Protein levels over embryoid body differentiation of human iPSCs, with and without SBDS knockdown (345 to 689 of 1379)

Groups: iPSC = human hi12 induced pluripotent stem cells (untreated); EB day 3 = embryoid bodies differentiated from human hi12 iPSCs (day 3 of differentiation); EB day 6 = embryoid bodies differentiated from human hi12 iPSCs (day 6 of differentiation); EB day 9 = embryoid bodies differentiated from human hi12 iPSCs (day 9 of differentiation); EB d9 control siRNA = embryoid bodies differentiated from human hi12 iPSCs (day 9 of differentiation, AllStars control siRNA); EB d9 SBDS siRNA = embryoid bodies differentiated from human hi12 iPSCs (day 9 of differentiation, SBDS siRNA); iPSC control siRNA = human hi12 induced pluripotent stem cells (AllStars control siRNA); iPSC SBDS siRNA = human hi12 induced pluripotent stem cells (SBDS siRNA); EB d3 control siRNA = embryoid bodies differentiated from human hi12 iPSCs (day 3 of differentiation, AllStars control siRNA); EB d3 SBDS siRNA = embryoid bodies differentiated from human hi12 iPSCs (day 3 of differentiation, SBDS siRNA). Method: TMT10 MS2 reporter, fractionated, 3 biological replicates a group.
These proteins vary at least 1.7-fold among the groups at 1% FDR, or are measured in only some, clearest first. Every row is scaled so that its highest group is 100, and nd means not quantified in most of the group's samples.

Gene name	Description	iPSC	EB day 3	EB day 6	EB day 9	EB d9 control siRNA	EB d9 SBDS siRNA	iPSC control siRNA	iPSC SBDS siRNA	EB d3 control siRNA	EB d3 SBDS siRNA
STC1	Stanniocalcin-1	100	60	34	37	37	36	88	89	60	58
TFAP2C	Transcription factor AP-2 gamma	24	26	49	100	73	65	30	30	23	26
CORO1C	Coronin-1C	54	45	69	85	86	100	54	55	43	43
NTHL1	Endonuclease III-like protein 1	100	90	42	36	37	35	85	80	76	81
NMRK2	Nicotinamide riboside kinase 2	23	33	74	71	83	100	25	25	37	38
BEND5	BEN domain-containing protein 5	25	24	48	75	84	100	24	26	23	23
ALDH1A3	Retinaldehyde dehydrogenase 3	39	36	44	85	88	100	39	42	37	33
RHOBTB3	Rho-related BTB domain-containing protein 3	26	29	44	100	93	67	24	31	30	28
MYL12A/MYL12B	Myosin regulatory light chain 12A	43	47	60	74	83	100	43	44	44	44
SIPA1L2	Signal-induced proliferation-associated 1-like protein 2	36	36	78	85	95	100	38	39	38	38
MT1H	Metallothionein-1H	100	43	35	34	39	38	92	87	52	54
TNFRSF21	Tumor necrosis factor receptor superfamily member 21	43	44	65	82	84	100	43	45	43	45
EZR	Ezrin	50	44	62	100	99	93	53	53	46	46
ANXA6	Annexin A6	61	45	71	97	97	100	63	62	44	44
PCOLCE	Procollagen C-endopeptidase enhancer 1	56	38	100	89	73	56	46	45	37	41
CDCA7L	Cell division cycle-associated 7-like protein	78	100	66	46	45	45	78	78	98	97
DNM3	Dynamin-3	48	39	67	81	90	100	54	53	40	38
MXRA8	Matrix remodeling-associated protein 8	34	45	56	96	100	78	36	39	43	41
PHLDA2	Pleckstrin homology-like domain family A member 2	35	40	60	78	89	100	40	39	35	37
TPP1	Tripeptidyl-peptidase 1	43	48	75	100	86	76	40	40	42	42
ATP1A3	Sodium/potassium-transporting ATPase subunit alpha-3	80	91	76	49	44	42	83	84	100	97
NT5C2	Cytosolic purine 5'-nucleotidase	57	48	71	97	97	100	59	57	45	44
NID1	Nidogen-1	84	47	45	55	57	52	95	100	44	45
GM2A	Ganglioside GM2 activator	46	54	69	100	94	78	44	44	51	51
MICALL1	MICAL-like protein 1	55	46	65	93	86	100	53	52	44	45
BAG3	BAG family molecular chaperone regulator 3	39	32	53	76	88	100	36	38	33	33
SPTBN2	Spectrin beta chain, non-erythrocytic 2	42	42	85	100	96	95	42	42	41	40
TNFAIP2	Tumor necrosis factor alpha-induced protein 2	45	43	70	85	87	100	43	45	42	46
SQSTM1	Sequestosome-1	42	46	69	70	83	100	50	52	56	55
CCND1	G1/S-specific cyclin-D1	42	43	70	86	84	100	38	39	43	46
ANXA9	Annexin A9	24	28	53	100	71	54	22	23	25	26
EEF1A2	Elongation factor 1-alpha 2	48	48	100	67	49	46	53	51	42	42
HTRA1	Serine protease HTRA1	29	41	63	100	86	68	30	29	39	37
ABCA1	Phospholipid-transporting ATPase ABCA1	36	60	100	83	82	90	35	37	52	47
AXL	Tyrosine-protein kinase receptor UFO	41	41	63	79	87	100	43	43	40	40
NAALAD2	N-acetylated-alpha-linked acidic dipeptidase 2	34	35	53	83	90	100	32	34	36	37
SLC3A2	Amino acid transporter heavy chain SLC3A2	64	43	63	76	87	100	73	73	46	46
VCAN	Versican core protein	49	46	88	100	98	87	50	50	49	50
TPM3	Tropomyosin 3	38	38	47	49	58	100	38	37	35	35
GAS7	Growth arrest-specific protein 7	25	25	51	88	94	100	25	26	25	25
FLNA	Filamin-A	56	44	70	81	90	100	56	56	45	45
FSTL1	Follistatin-related protein 1	51	48	82	100	94	91	49	50	46	46
PURA	Transcriptional activator protein Pur-alpha	44	39	59	86	93	100	43	45	41	41
FAM114A1	Protein NOXP20	50	37	60	87	92	100	48	51	34	34
NPC2	NPC intracellular cholesterol transporter 2	49	60	96	100	82	75	44	45	57	55
EML1	Echinoderm microtubule-associated protein-like 1	52	41	100	96	91	83	52	50	40	40
DNAJC6	Auxilin	47	45	63	100	100	97	46	48	41	39
CD9	CD9 antigen	46	47	58	83	87	100	50	50	46	45
GBE1	1,4-alpha-glucan-branching enzyme	45	42	61	78	86	100	44	45	41	41
CTSB	Cathepsin B	43	46	76	94	94	100	42	42	43	42
ATF3	Cyclic AMP-dependent transcription factor ATF-3	29	39	59	66	79	100	33	34	33	32
CD99	CD99 antigen	18	21	24	43	45	100	20	19	16	18
CASP3	Caspase-3	53	44	62	77	89	100	56	57	47	49
AFAP1	Actin filament-associated protein 1	37	34	63	87	85	100	37	39	34	34
CLIP1	CAP-Gly domain-containing linker protein 1	49	47	63	83	91	100	49	50	45	47
ABHD17A	Alpha/beta hydrolase domain-containing protein 17A	16	16	100	60	72	82	15	15	16	22
CNMD	Leukocyte cell-derived chemotaxin 1	76	94	79	46	41	38	80	77	100	99
TFAP2A	Transcription factor AP-2-alpha	23	22	44	100	76	57	23	27	25	23
PRDM14	PR domain zinc finger protein 14	78	100	83	49	49	46	83	82	97	99
MCC	Colorectal mutant cancer protein	47	51	82	93	98	100	49	48	52	51
FRMD4A	FERM domain-containing protein 4A	44	39	53	73	82	100	46	45	40	43
CORO2B	Coronin-2B	43	47	62	82	95	100	41	43	42	44
HMGA2	High mobility group protein HMGI-C	38	41	45	86	84	100	35	36	38	35
ARHGAP18	Rho GTPase-activating protein 18	50	45	51	100	94	86	52	52	48	48
AK4	Adenylate kinase 4, mitochondrial	75	88	43	58	60	68	75	75	100	97
LSAMP	Limbic system-associated membrane protein	37	37	77	85	96	100	36	40	38	35
TUBB6	Tubulin beta-6 chain	57	44	71	80	86	100	60	58	47	46
FAM162A	Protein FAM162A	70	100	54	47	47	44	70	67	80	80
PLXND1	Plexin-D1	42	37	63	88	93	100	45	44	37	38
GLIPR1	Glioma pathogenesis-related protein 1	16	18	48	65	75	100	19	16	17	19
EDNRB	Endothelin receptor type B	34	40	42	84	100	91	34	38	43	42
CLYBL	Citramalyl-CoA lyase, mitochondrial	97	100	56	59	53	46	100	100	89	89
SOX3	Transcription factor SOX-3	50	37	90	88	87	100	46	47	36	35
FAM83B	Protein FAM83B	45	41	58	100	97	85	46	45	38	38
LAMB2	Laminin subunit beta-2	98	56	46	51	53	52	99	100	53	55
OLFM2	Noelin-2	69	100	67	50	42	39	67	66	91	87
RAP2B	Ras-related protein Rap-2b	44	44	55	85	96	100	42	44	44	43
H1-6	Histone H1t	82	100	48	42	47	43	83	82	82	86
ULBP3/ULBP1	UL16-binding protein 3	41	38	44	58	73	100	43	49	43	41
MTMR10	Myotubularin-related protein 10	47	46	68	91	95	100	48	50	45	48
PALM	Paralemmin-1	45	42	73	91	93	100	41	43	41	40
EML2	Echinoderm microtubule-associated protein-like 2	50	45	59	89	94	100	50	51	43	43
S100A4	Protein S100-A4	44	36	43	100	80	71	41	41	36	36
H1-5	Histone H1.5	74	89	60	61	53	45	66	66	100	95
TTC39C	Tetratricopeptide repeat protein 39C	100	65	50	48	48	46	96	98	75	75
FDXR	NADPH:adrenodoxin oxidoreductase, mitochondrial	45	49	52	76	91	100	45	45	48	47
LCK	Tyrosine-protein kinase Lck	100	85	52	47	50	48	98	96	83	82
PKDCC	Extracellular tyrosine-protein kinase PKDCC	22	29	44	100	57	33	28	23	27	27
TERF1	Telomeric repeat-binding factor 1	87	100	61	49	45	46	86	86	94	95
HMOX1	Heme oxygenase 1	35	34	43	64	88	100	42	42	35	37
CENPH	Centromere protein H	100	81	66	54	50	46	95	95	71	73
SH3KBP1	SH3 domain-containing kinase-binding protein 1	55	52	72	91	100	97	55	55	47	49
CLSTN2	Calsyntenin-2	26	38	51	94	100	73	23	29	29	30
SMARCA2	SWI/SNF-related matrix-associated actin-dependent regulator of chromatin subfamily A member 2	57	51	42	93	100	72	56	56	52	53
EHD2	EH domain-containing protein 2	45	45	64	82	83	100	46	48	41	43
TLN1	Talin-1	58	48	73	83	92	100	57	57	46	47
ZNF296	Zinc finger protein 296	50	96	76	42	36	37	49	52	100	91
FERMT2	Fermitin family homolog 2	61	46	81	87	88	100	62	62	48	48
MAP1A	Microtubule-associated protein 1A	46	55	100	82	84	99	49	50	62	63
RAB32	Ras-related protein Rab-32	45	40	59	81	86	100	46	47	41	43
NRK	Nik-related protein kinase	39	34	56	94	93	100	39	37	36	37
ESYT2	Extended synaptotagmin-2	47	56	53	82	97	100	51	52	50	50
KHDRBS3	KH domain-containing, RNA-binding, signal transduction-associated protein 3	52	51	60	91	95	100	51	53	47	48
MAGI3	Membrane-associated guanylate kinase, WW and PDZ domain-containing protein 3	51	46	56	100	95	69	49	50	45	44
RP2	Protein XRP2	60	49	59	98	99	100	61	60	50	48
GRHL1	Grainyhead-like protein 1 homolog	29	34	39	100	92	65	32	31	28	30
DTNA	Dystrobrevin alpha	40	45	66	81	89	100	44	43	40	40
RGS10	Regulator of G-protein signaling 10	41	36	82	89	94	100	48	49	37	37
S100A16	Protein S100-A16	37	52	55	100	93	81	39	40	43	43
MAP1LC3B/MAP1LC3B2	Microtubule-associated protein 1 light chain 3 beta	66	41	72	76	82	100	55	52	42	42
MIEN1	Migration and invasion enhancer 1	47	42	43	50	58	100	43	46	36	36
GSN	Gelsolin	54	54	91	93	100	92	52	52	49	49
DENND2B	DENN domain-containing protein 2B	44	44	63	79	85	100	46	46	43	44
PHLDA1	Pleckstrin homology-like domain family A member 1	55	55	81	83	90	100	56	57	47	44
FRZB	Secreted frizzled-related protein 3	41	31	100	57	52	51	37	36	33	36
SEMA6A	Semaphorin-6A	57	47	100	89	87	86	56	57	49	49
RBMS2	RNA-binding motif, single-stranded-interacting protein 2	45	37	66	85	84	100	45	47	41	43
COX7A2	Cytochrome c oxidase subunit 7A2, mitochondrial	43	65	100	100	93	94	42	42	60	59
IRS1	Insulin receptor substrate 1	55	49	74	98	100	97	55	55	48	49
STS	Steryl-sulfatase	29	32	33	72	100	79	30	31	36	36
CLTB	Clathrin light chain B	36	30	45	54	55	100	32	34	29	31
PTTG1IP	Pituitary tumor-transforming gene 1 protein-interacting protein	46	60	62	81	86	100	47	47	62	67
RIPOR1	Rho family-interacting cell polarization regulator 1	32	33	64	87	93	100	40	41	32	32
IL17RD	Interleukin-17 receptor D	37	52	58	71	90	100	37	37	62	58
AKAP12	A-kinase anchor protein 12	62	47	81	89	91	100	65	66	50	51
H1-2	Histone H1.2	84	97	63	66	56	43	75	71	100	88
FBXO2	F-box only protein 2	51	47	68	100	83	94	52	53	46	45
PDE1C	Dual specificity calcium/calmodulin-dependent 3',5'-cyclic nucleotide phosphodiesterase 1C	21	21	52	90	67	100	18	21	21	22
SUV39H1	Histone-lysine N-methyltransferase SUV39H1	81	100	66	54	50	48	78	78	96	95
PI16	Peptidase inhibitor 16	100	55	50	40	36	35	64	46	54	58
L1CAM	Neural cell adhesion molecule L1	51	58	84	85	87	100	48	50	52	52
DZIP3	E3 ubiquitin-protein ligase DZIP3	100	64	59	49	46	45	80	72	59	59
CXCL12	Stromal cell-derived factor 1	48	92	100	43	41	35	45	47	81	82
ARFGAP3	ADP-ribosylation factor GTPase-activating protein 3	68	50	69	87	89	100	68	71	47	48
HSPA2	Heat shock-related 70 kDa protein 2	82	55	86	100	97	100	85	84	48	50
MAP7D1	MAP7 domain-containing protein 1	55	50	70	86	91	100	54	54	49	48
RBP7	Retinoid-binding protein 7	51	43	71	100	87	93	49	51	40	44
BCAR3	Breast cancer anti-estrogen resistance protein 3	41	39	64	82	89	100	40	43	38	37
RIPK1	Receptor-interacting serine/threonine-protein kinase 1	56	48	81	85	92	100	60	62	51	51
SEPTIN11	Septin-11	59	49	75	95	98	100	58	58	50	49
DDB2	DNA damage-binding protein 2	59	53	71	100	90	97	56	58	47	49
FGF2	Fibroblast growth factor 2	48	49	64	82	87	100	51	53	49	49
CPZ	Carboxypeptidase Z	37	38	76	100	93	77	44	46	34	32
EPPK1	Epiplakin	55	52	68	88	90	100	56	56	48	48
CLSTN1	Calsyntenin-1	76	52	100	100	81	63	59	56	47	49
ITGB1	Integrin beta-1	49	50	58	85	93	100	50	51	49	49
RPLP1	Large ribosomal subunit protein P1	40	47	58	48	57	100	41	45	48	47
LIMCH1	LIM and calponin homology domains-containing protein 1	45	42	100	85	89	97	49	50	41	45
S100A13	Protein S100-A13	68	51	69	100	97	94	62	62	45	45
RIPOR2	Rho family-interacting cell polarization regulator 2	40	38	61	65	89	100	41	40	37	35
CALB2	Calretinin	38	35	51	76	81	100	31	34	37	34
TUBB1	Tubulin beta-1 chain	32	54	77	79	89	100	30	28	26	40
STC2	Stanniocalcin-2	44	57	64	94	100	99	52	54	51	52
ZIC2	Zinc finger protein ZIC 2	100	78	55	44	45	43	83	72	79	76
CYP51A1	Lanosterol 14-alpha demethylase	90	93	55	50	52	56	87	86	98	100
COBLL1	Cordon-bleu protein-like 1	44	44	54	80	91	100	46	46	45	45
FST	Follistatin	50	56	75	94	100	92	48	48	53	53
JPH1	Junctophilin-1	52	49	74	83	77	100	54	55	48	48
LRRFIP1	Leucine-rich repeat flightless-interacting protein 1	63	47	65	89	90	100	61	63	56	56
SRPX	Sushi repeat-containing protein SRPX	87	74	47	45	72	73	100	100	71	72
RIOK3	Serine/threonine-protein kinase RIO3	46	53	55	62	73	100	46	48	55	55
EFNB2	Ephrin-B2	38	32	47	83	86	100	38	37	35	36
SOAT1	Sterol O-acyltransferase 1	33	38	100	98	90	85	38	38	40	42
OSBPL6	Oxysterol-binding protein-related protein 6	47	51	73	89	94	100	47	46	46	42
FGFBP3	Fibroblast growth factor-binding protein 3	79	44	40	43	45	44	98	100	43	44
PDSS2	All trans-polyprenyl-diphosphate synthase PDSS2	78	100	63	55	52	48	78	75	97	97
PVR	Poliovirus receptor	39	48	60	84	90	100	42	43	43	39
PHLDA3	Pleckstrin homology-like domain family A member 3	34	36	64	88	87	100	35	35	33	33
ZNF202	Zinc finger protein 202	83	99	61	54	53	45	77	78	100	95
BAG2	BAG family molecular chaperone regulator 2	58	47	67	78	84	100	60	61	50	50
RCN1	Reticulocalbin-1	45	45	55	66	74	100	44	46	45	44
PPP1R13L	RelA-associated inhibitor	47	48	74	92	100	99	49	49	47	48
STK10	Serine/threonine-protein kinase 10	55	52	71	87	93	100	55	54	49	51
SCRN1	Secernin-1	64	49	69	81	89	100	66	67	49	48
PXYLP1	2-phosphoxylose phosphatase 1	100	21	51	33	37	29	45	22	22	20
GPRC5C	G-protein coupled receptor family C group 5 member C	49	64	66	100	96	74	48	48	57	58
ACHE	Acetylcholinesterase	34	37	52	100	93	92	36	38	38	37
H3C15	Histone H3.2	74	100	60	61	53	48	68	69	98	96
MMP14	Matrix metalloproteinase-14	69	49	75	95	98	100	64	64	52	52
ANXA11	Annexin A11	58	56	77	100	99	100	58	57	51	50
GLCCI1	Glucocorticoid-induced transcript 1 protein	53	51	70	82	85	100	54	54	49	51
ARHGEF9	Rho guanine nucleotide exchange factor 9	77	100	89	52	49	45	73	74	96	98
TNFAIP3	Tumor necrosis factor alpha-induced protein 3	37	39	47	76	96	100	43	40	40	36
LNPEP	Leucyl-cystinyl aminopeptidase	45	47	72	100	82	90	43	43	43	46
IAH1	Isoamyl acetate-hydrolyzing esterase 1 homolog	59	50	64	90	92	100	62	63	49	47
JCAD	Junctional cadherin 5-associated protein	38	39	47	98	100	81	38	38	42	43
SEMA3D	Semaphorin-3D	33	50	37	100	50	32	36	36	47	47
LRG1	Leucine-rich alpha-2-glycoprotein	100	50	35	31	29	29	73	45	52	49
CAB39L	Calcium-binding protein 39-like	51	44	42	100	89	77	48	46	40	34
ITPRID2	Protein ITPRID2	35	35	46	78	86	100	39	38	34	38
TCN2	Transcobalamin-2	80	96	76	54	54	46	88	84	99	100
EBPL	Emopamil-binding protein-like	83	98	60	53	48	45	83	79	100	98
TINAGL1	Tubulointerstitial nephritis antigen-like	47	36	39	98	100	91	50	51	35	36
CELF2	CUGBP Elav-like family member 2	50	52	74	77	82	100	50	51	50	50
TANC2	Protein TANC2	46	47	68	99	100	99	49	49	46	46
CNN2	Calponin-2	63	49	79	84	88	100	63	64	51	52
MICAL1	[F-actin]-monooxygenase MICAL1	58	51	86	89	90	100	62	62	51	51
TGFB1	Transforming growth factor beta-1 proprotein	36	37	55	70	92	100	46	45	42	41
MAP4	Microtubule-associated protein	64	49	78	83	87	100	65	66	50	52
PTBP2	Polypyrimidine tract-binding protein 2	100	85	70	59	58	49	97	95	84	85
OCLN	Occludin	57	50	74	84	87	100	58	59	47	49
NENF	Neudesin	39	43	54	49	61	100	38	40	40	40
SWAP70	Switch-associated protein 70	65	55	86	93	98	100	66	67	51	50
LIMS1	LIM and senescent cell antigen-like-containing domain protein 1	62	52	73	86	89	100	61	63	50	49
TNFAIP6	Tumor necrosis factor-inducible gene 6 protein	37	36	100	77	60	46	46	43	39	41
MAPKBP1	Mitogen-activated protein kinase-binding protein 1	48	49	60	78	87	100	44	45	45	48
PICALM	Phosphatidylinositol-binding clathrin assembly protein	59	50	76	86	91	100	60	60	50	51
SYNPO2	Synaptopodin-2	34	26	100	65	54	57	32	38	21	30
CDH1	Cadherin-1	55	53	72	100	93	82	54	55	50	52
VLDLR	Very low-density lipoprotein receptor	60	49	65	70	77	100	55	56	48	49
RPL22L1	Ribosomal protein eL22-like	74	95	73	45	38	34	72	68	100	100
RTN4IP1	NAD(P)H oxidoreductase RTN4IP1, mitochondrial	83	100	63	58	53	49	81	81	93	93
RSU1	Ras suppressor protein 1	70	50	78	90	92	100	68	67	51	50
PLPP1	Phospholipid phosphatase 1	45	51	76	81	94	100	55	57	55	52
TUFT1	Tuftelin	49	46	64	96	100	89	51	51	46	45
ASAP1	Arf-GAP with SH3 domain, ANK repeat and PH domain-containing protein 1	59	53	74	97	100	98	60	60	52	51
PHC2	Polyhomeotic-like protein 2	40	40	65	100	98	94	37	40	43	37
OSTF1	Osteoclast-stimulating factor 1	55	51	74	97	99	100	56	55	48	48
CP	Ceruloplasmin	68	81	29	26	28	31	72	64	100	95
VIL1	Villin-1	66	51	98	100	92	92	64	64	52	51
F2RL1	Proteinase-activated receptor 2	44	38	48	82	81	100	42	45	39	40
DOP1B	Protein DOP1B	57	54	59	87	100	91	56	59	51	50
SIRT2	NAD-dependent protein deacetylase sirtuin-2	50	52	63	81	86	100	47	51	52	53
UFM1	Ubiquitin-fold modifier 1	63	52	78	96	94	100	65	66	51	51
TMOD2	Tropomodulin-2	42	40	68	89	93	100	44	46	41	44
HAPLN3	Hyaluronan and proteoglycan link protein 3	74	62	100	80	58	46	66	64	60	59
PLD1	Phospholipase D1	41	34	45	78	90	100	37	38	34	37
CPPED1	Serine/threonine-protein phosphatase CPPED1	60	51	65	87	86	100	58	59	50	50
NDUFAF4	NADH dehydrogenase [ubiquinone] 1 alpha subcomplex assembly factor 4	84	100	58	53	51	52	85	83	95	95
PDK3	[Pyruvate dehydrogenase (acetyl-transferring)] kinase isozyme 3, mitochondrial	79	100	64	55	51	50	75	76	92	89
LDB2	LIM domain-binding protein 2	100	83	49	49	46	43	93	96	79	79
H2BC4	Histone H2B type 1-C/E/F/G/I	72	98	63	64	57	49	69	68	100	96
LEFTY2	Left-right determination factor 2	83	62	41	36	31	30	91	100	69	68
CCND2	G1/S-specific cyclin-D2	38	39	51	69	84	100	34	32	35	34
ALDH1L2	Mitochondrial 10-formyltetrahydrofolate dehydrogenase	45	47	56	58	73	100	47	44	42	43
H2AZ2/H2AZ1	Histone H2A.V	79	99	62	57	55	50	75	75	100	94
CDO1	Cysteine dioxygenase type 1	76	43	78	98	98	100	76	75	48	49
PLAUR	Urokinase plasminogen activator surface receptor	32	32	48	85	70	100	35	35	35	37
CST1	Cystatin-SN	21	29	55	66	100	70	25	27	32	35
ABCG2	Broad substrate specificity ATP-binding cassette transporter ABCG2	33	55	42	87	100	83	33	39	27	36
KANK4	KN motif and ankyrin repeat domain-containing protein 4	20	18	24	80	100	97	22	18	19	18
ATP2B1	Plasma membrane calcium-transporting ATPase 1	53	53	52	97	100	80	52	53	53	52
HNMT	Histamine N-methyltransferase	60	56	68	83	99	100	55	59	51	53
RAB17	Ras-related protein Rab-17	70	66	48	89	93	100	70	70	73	73
PPME1	Protein phosphatase methylesterase 1	61	54	86	100	88	96	60	61	52	52
EGFL7	Epidermal growth factor-like protein 7	70	100	61	55	59	42	65	65	92	89
RHOU	Rho-related GTP-binding protein RhoU	40	37	45	100	91	63	41	40	33	34
NUCB1	Nucleobindin-1	33	40	44	47	51	100	31	34	37	41
MMP9	Matrix metalloproteinase-9	17	18	77	61	69	100	18	19	17	16
MVP	Major vault protein	23	29	34	92	87	100	28	32	24	25
MTPAP	Poly(A) RNA polymerase, mitochondrial	78	96	66	59	55	51	79	82	100	100
SYN1	Synapsin-1	99	86	63	50	53	51	98	100	94	95
BASP1	Brain acid soluble protein 1	31	31	45	47	47	100	31	34	28	29
SUSD5	Sushi domain-containing protein 5	43	44	86	75	90	100	44	45	48	47
ATP1B1	Sodium/potassium-transporting ATPase subunit beta-1	55	50	62	76	89	100	58	59	55	53
COX15	Heme A synthase COX15	81	99	58	56	52	53	82	83	100	98
TUBB3	Tubulin beta-3 chain	53	52	82	77	87	100	56	55	52	51
SERPINE2	Glia-derived nexin	55	46	68	97	100	94	53	53	43	45
PLEKHA6	Pleckstrin homology domain-containing family A member 6	53	52	52	89	100	86	52	53	57	57
MID1	E3 ubiquitin-protein ligase Midline-1	57	50	56	81	79	100	58	60	52	52
ITGA1	Integrin alpha-1	56	48	76	84	93	100	55	57	49	50
HYPK	Huntingtin-interacting protein K	43	39	55	50	50	100	43	46	42	43
FNBP1	Formin-binding protein 1	61	53	79	87	89	100	60	61	51	52
SMYD2	N-lysine methyltransferase SMYD2	42	47	67	80	93	100	41	41	40	42
WASHC3	WASH complex subunit 3	52	43	55	68	83	100	48	47	42	38
MTSS2	Protein MTSS 2	39	40	67	100	80	83	40	38	45	44
DPYSL4	Dihydropyrimidinase-related protein 4	52	59	73	91	92	100	52	54	58	57
MPZL1	Myelin protein zero-like protein 1	60	50	61	94	100	93	62	61	50	51
DPPA4	Developmental pluripotency-associated protein 4	92	100	60	46	48	50	92	91	97	99
TBCA	Tubulin-specific chaperone A	63	48	56	61	66	100	68	66	52	52
MACROD1	ADP-ribose glycohydrolase MACROD1	95	100	62	84	64	50	96	96	82	82
IGSF1	Immunoglobulin superfamily member 1	96	99	68	58	55	52	97	94	96	100
ACTG1	Actin, cytoplasmic 2	39	37	96	69	86	100	39	40	41	43
BDH1	D-beta-hydroxybutyrate dehydrogenase, mitochondrial	75	100	56	59	47	44	75	74	95	88
SCD	Stearoyl-CoA desaturase	77	91	66	51	55	51	86	81	100	98
KCTD12	BTB/POZ domain-containing protein KCTD12	39	37	52	68	86	100	41	40	35	38
LASP1	LIM and SH3 domain protein 1	61	51	76	89	92	100	61	62	53	54
LGALS3BP	Galectin-3-binding protein	60	100	94	73	59	51	60	60	89	86
MYO6	Unconventional myosin-VI	62	59	64	100	98	89	61	63	52	51
CMTM3	CKLF-like MARVEL transmembrane domain-containing protein 3	50	48	57	83	87	100	47	48	46	46
NCAM1	Neural cell adhesion molecule 1	54	55	100	67	68	65	54	54	50	49
GAS6	Growth arrest-specific protein 6	47	47	62	78	86	100	44	46	45	46
FAM219A	Protein FAM219A	40	38	67	67	81	100	45	44	38	33
CD109	CD109 antigen	46	48	59	70	86	100	47	48	49	47
FMR1	Fragile X messenger ribonucleoprotein 1	54	53	62	100	93	83	54	54	52	53
CAP1	Adenylyl cyclase-associated protein 1	62	52	77	87	89	100	62	62	52	52
CDKN2A	Cyclin-dependent kinase inhibitor 2A	35	35	52	76	82	100	31	31	31	32
TOP2A	DNA topoisomerase 2-alpha	75	100	65	56	53	51	73	72	92	92
HEXIM1	Protein HEXIM1	46	48	66	67	74	100	48	49	48	50
CRABP2	Cellular retinoic acid-binding protein 2	72	56	89	100	80	65	71	71	51	50
CYP26A1	Cytochrome P450 26A1	45	38	100	81	64	79	43	42	35	38
MTCL1	Microtubule cross-linking factor 1	55	54	77	87	88	100	56	56	52	53
VPS37B	Vacuolar protein sorting-associated protein 37B	52	53	100	85	86	84	54	52	49	50
SIAE	Sialate O-acetylesterase	50	60	75	94	100	96	51	49	57	57
THBS4	Thrombospondin-4	37	48	100	95	86	83	34	33	28	29
ITGA5	Integrin alpha-5	59	51	65	79	91	100	64	66	51	50
H1-1	Histone H1.1	80	96	68	56	55	50	74	74	100	95
FABP6	Gastrotropin	100	92	67	39	41	41	94	87	83	82
LRATD1	Protein LRATD1	29	42	36	54	94	100	34	35	39	39
CD55	Complement decay-accelerating factor	56	59	81	100	87	79	54	58	52	53
ARVCF	Splicing regulator ARVCF	49	63	74	81	88	100	48	49	68	66
ZNF697	Zinc finger protein 697	28	48	88	88	93	100	33	40	48	57
UPF3A	Regulator of nonsense transcripts 3A	100	85	74	58	56	52	99	96	87	84
LMCD1	LIM and cysteine-rich domains protein 1	63	51	76	73	88	100	66	65	51	52
CD74	HLA class II histocompatibility antigen gamma chain	96	100	59	55	59	54	96	95	100	99
HOOK3	Protein Hook homolog 3	62	58	73	98	98	100	62	61	53	55
TMCC3	Transmembrane and coiled-coil domain protein 3	46	50	55	89	100	90	46	48	48	47
ARMT1	Damage-control phosphatase ARMT1	56	52	69	80	88	100	57	57	54	53
LAMA5	Laminin subunit alpha-5	97	56	53	60	62	62	96	100	54	55
PRICKLE2	Prickle-like protein 2	47	43	75	83	91	100	47	50	42	41
DSC2	Desmocollin-2	49	43	54	100	96	81	50	49	44	43
PRELID1	PRELI domain-containing protein 1, mitochondrial	95	83	64	52	53	52	100	96	91	92
PRAG1	Inactive tyrosine-protein kinase PRAG1	56	52	74	90	92	100	59	60	54	55
SULF2	Extracellular sulfatase Sulf-2	49	52	72	81	95	100	52	55	52	48
PGLYRP2	N-acetylmuramoyl-L-alanine amidase	100	61	49	49	47	54	73	59	67	64
ARHGDIB	Rho GDP-dissociation inhibitor 2	41	29	100	77	92	91	38	35	29	30
PTPRZ1	Receptor-type tyrosine-protein phosphatase zeta	83	99	91	63	59	52	91	91	100	100
FKBP9	Peptidyl-prolyl cis-trans isomerase FKBP9	67	60	70	80	91	100	56	58	50	50
CD63	CD63 antigen	48	62	67	74	87	100	56	61	67	68
TUBB2A	Tubulin beta-2A chain	40	35	54	82	84	100	42	44	36	36
STX3	Syntaxin-3	51	63	66	84	90	100	52	54	58	59
MTERF3	Transcription termination factor 3, mitochondrial	81	91	65	55	54	53	84	82	100	100
PHPT1	14 kDa phosphohistidine phosphatase	61	55	65	86	88	100	58	58	52	52
PLIN3	Perilipin-3	71	52	72	91	92	100	70	70	52	52
H2AX	Histone H2AX	78	98	62	65	58	52	69	70	100	92
NDUFA4	Cytochrome c oxidase subunit NDUFA4	52	62	100	96	90	91	57	56	66	63
FBLIM1	Filamin-binding LIM protein 1	56	52	73	85	85	100	57	59	54	54
LOXL2	Lysyl oxidase homolog 2	62	52	64	94	94	100	59	60	47	48
NEFL	Neurofilament light polypeptide	53	45	100	64	81	96	55	51	43	45
SULT1A4/SULT1A3	Sulfotransferase 1A4	98	100	54	57	56	48	97	98	96	91
RHOC	Rho-related GTP-binding protein RhoC	54	47	63	86	98	100	56	56	49	46
PTPRF	Receptor-type tyrosine-protein phosphatase F	57	65	93	100	97	86	53	54	61	62
CDK14	Cyclin-dependent kinase 14	69	52	74	87	91	100	66	68	48	49
MCF2	Proto-oncogene DBL	66	55	69	92	100	100	67	64	55	50
PSIP1	PC4 and SFRS1-interacting protein	100	93	74	59	57	53	96	95	88	87
PAWR	PRKC apoptosis WT1 regulator protein	99	53	84	94	93	99	97	100	60	61
DUT	Deoxyuridine 5'-triphosphate nucleotidohydrolase, mitochondrial	99	85	81	55	52	50	99	96	94	100
OTX2	Homeobox protein OTX2	81	90	100	52	45	42	76	73	85	87
PNMA3	Paraneoplastic antigen Ma3	67	91	62	52	50	42	68	69	100	90
SLC38A1	Sodium-coupled neutral amino acid symporter 1	55	51	64	87	88	100	58	61	57	58
MORF4L1	Mortality factor 4-like protein 1	86	93	86	60	55	52	85	83	100	96
PDE3A	cGMP-inhibited 3',5'-cyclic phosphodiesterase 3A	44	42	100	73	58	39	41	41	41	39
CBX2	Chromobox protein homolog 2	85	100	80	57	56	53	84	84	99	98
SLC16A9	Monocarboxylate transporter 9	53	91	97	53	44	42	52	53	100	90
IL6ST	Interleukin-6 receptor subunit beta	38	38	52	80	91	100	44	39	37	36